== Serum proteome of mice with adenine-induced chronic kidney disease, with or without a sclerostin/DKK1 bispecific antibody ==

Adult male C57BL/6 mice were fed an adenine-supplemented diet to induce chronic kidney disease, or a control diet. During the same six weeks they received weekly injections of either vehicle or a rodent bispecific antibody that neutralises sclerostin and DKK1. Both are secreted inhibitors of Wnt signalling that suppress bone formation, and both are raised in CKD. Serum was collected at the end of treatment.

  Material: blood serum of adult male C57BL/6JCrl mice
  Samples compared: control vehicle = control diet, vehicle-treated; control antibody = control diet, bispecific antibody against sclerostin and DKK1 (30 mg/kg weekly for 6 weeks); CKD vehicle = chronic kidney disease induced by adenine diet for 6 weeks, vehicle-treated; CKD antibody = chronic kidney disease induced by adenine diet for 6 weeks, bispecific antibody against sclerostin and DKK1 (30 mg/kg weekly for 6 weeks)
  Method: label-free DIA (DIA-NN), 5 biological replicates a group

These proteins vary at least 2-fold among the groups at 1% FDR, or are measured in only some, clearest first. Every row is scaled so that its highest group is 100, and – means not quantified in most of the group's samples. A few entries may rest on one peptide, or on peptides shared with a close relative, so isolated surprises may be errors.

gene,protein name,control vehicle,control antibody,CKD vehicle,CKD antibody
Orm2,Alpha-1-acid glycoprotein 2,6,9,86,100
Mup20,Major urinary protein 20,85,100,3,8
Apcs,Serum amyloid P-component,11,11,97,100
Spp1,Osteopontin,14,19,96,100
Lcn2,Neutrophil gelatinase-associated lipocalin,20,17,91,100
Prg4,Proteoglycan 4,18,28,66,100
C6,Complement component C6,100,99,16,22
Ang,Angiogenin,27,20,100,95
Pcsk9,Proprotein convertase subtilisin/kexin type 9,–,23,78,100
Umod,Uromodulin,37,33,100,97
Ptgds,Prostaglandin-H2 D-isomerase,35,27,100,95
Itih3,Inter-alpha-trypsin inhibitor heavy chain H3,33,36,95,100
Ces2c,Acylcarnitine hydrolase,47,100,25,29
Ces2a,Pyrethroid hydrolase Ces2a,68,100,33,31
Tnc,Tenascin,39,48,80,100
Cilp2,Cartilage intermediate layer protein 2,64,100,30,43
Vnn1,Pantetheinase,100,61,40,33
Serpina1e,Alpha-1-antitrypsin 1-5,100,99,27,29
Ces2e,Pyrethroid hydrolase Ces2e,73,100,31,33
Ctse,Cathepsin E,100,52,72,34
Olfm3,Noelin-3,95,100,–,28
Itih4,"Inter alpha-trypsin inhibitor, heavy chain 4",43,41,93,100
Lyz2,Lysozyme C-2,54,42,100,94
Rnase4,Ribonuclease 4,43,36,100,91
Fgl1,Fibrinogen-like protein 1,30,27,88,100
Cst3,Cystatin-C,51,47,100,92
Creb3l3,Cyclic AMP-responsive element-binding protein 3-like protein 3,100,84,24,29
Col1a2,Collagen alpha-2(I) chain,31,100,35,86
Apeh,Acylamino-acid-releasing enzyme,68,100,35,35
Cgref1,Cell growth regulator with EF hand domain protein 1,33,54,49,100
Insl3,Insulin-like 3,43,42,87,100
Scgb1a1,Uteroglobin,42,35,100,99
Col3a1,Collagen alpha-1(III) chain,50,100,30,53
Hba-a1,Alpha globin 1,70,100,36,38
Ltf,Lactotransferrin,48,34,100,56
Hbb-bs,Beta-globin,72,100,37,51
Cela1,Chymotrypsin-like elastase family member 1,56,47,100,83
Ambp,Protein AMBP,52,48,95,100
Myh9,Myosin-9,100,37,89,51
Crisp1,Cysteine-rich secretory protein 1,85,100,39,41
Chi3l1,Chitinase-3-like protein 1,37,–,99,100
Isg15,Ubiquitin-like protein ISG15,66,100,38,43
Thbs4,Thrombospondin-4,64,100,40,57
Pnp,Purine nucleoside phosphorylase,81,100,47,40
S100a9,Protein S100-A9,29,38,100,75
Alpl,"Alkaline phosphatase, tissue-nonspecific isozyme",52,100,38,90
Eif5,Eukaryotic translation initiation factor 5,71,100,46,44
Reg1,Lithostathine-1,34,38,100,94
Pm20d1,N-fatty-acyl-amino acid synthase/hydrolase PM20D1,36,44,86,100
Lpl,Lipoprotein lipase,40,100,37,49
Ran,GTP-binding nuclear protein Ran,87,100,41,50
Blvrb,Flavin reductase (NADPH),68,100,40,39
Pgp,Glycerol-3-phosphate phosphatase,35,100,–,–
Serpina3m,Serine protease inhibitor A3M,47,43,100,99
Cat,Catalase,74,100,48,44
Sparc,SPARC,41,73,43,100
Col1a1,Collagen alpha-1(I) chain,36,100,45,90
Itgb3,Integrin beta-3,100,39,81,48
Ighv7-1,Immunoglobulin heavy variable 7-1,40,56,100,76
Myl6,Myosin light polypeptide 6,100,37,81,46
Plxnb2,Plexin-B2,64,100,45,47
Lyve1,Lymphatic vessel endothelial hyaluronic acid receptor 1,54,41,100,99
Itga2b,Integrin alpha-IIb,100,45,88,50
Hba,Hemoglobin subunit alpha,41,100,37,35
Cytl1,Cytokine-like 1,50,38,87,100
Adamts1,A disintegrin and metalloproteinase with thrombospondin motifs 1,44,49,83,100
Extl2,Exostosin-like 2,47,46,89,100
Amy2a5,Pancreatic alpha-amylase 2a5,39,45,85,100
Chil3,Chitinase-like protein 3,47,50,100,66
Bpifa2,BPI fold-containing family A member 2,57,41,76,100
Gp1bb,Platelet glycoprotein Ib beta chain,100,41,83,45
Ces3a,Carboxylesterase 3A,84,100,40,48
Apoa5,Apolipoprotein A-V,100,72,42,44
Guca2b,Guanylate cyclase activator 2B,54,42,96,100
Col18a1,Collagen alpha-1(XVIII) chain,67,48,100,98
Ctsc,Dipeptidyl peptidase 1,45,75,71,100
Dspp,Dentin sialophosphoprotein,49,45,100,82
Aldh1a1,Aldehyde dehydrogenase 1A1,82,100,49,52
Lyn,Tyrosine-protein kinase Lyn,100,50,81,60
Olfml2b,Olfactomedin-like protein 2B,59,100,–,49
Itga6,Integrin alpha-6,100,57,69,49
Mup1,Major urinary protein 1,48,100,–,–
Parvb,Beta-parvin,94,49,100,71
Igf2r,Cation-independent mannose-6-phosphate receptor,100,75,50,47
Lrg1,Leucine-rich HEV glycoprotein,48,48,87,100
Ube2n,Ubiquitin-conjugating enzyme E2 N,63,100,55,49

Proteins tied to kidney failure and inflammation peak in the two CKD groups whatever the treatment: the filtration marker cystatin C, lipocalin-2, uromodulin, osteopontin and the acute-phase proteins alpha-1-acid glycoprotein 2 and serum amyloid P. Major urinary protein 20, a liver-made and male-biased protein, is much lower in both CKD groups. The type I collagen chains are highest in the antibody-treated groups, which fits the bone-forming action of Wnt inhibitor blockade; the lower levels of red-cell proteins such as haemoglobin, peroxiredoxin-2 and bisphosphoglycerate mutase in CKD groups may reflect renal anaemia or differing haemolysis.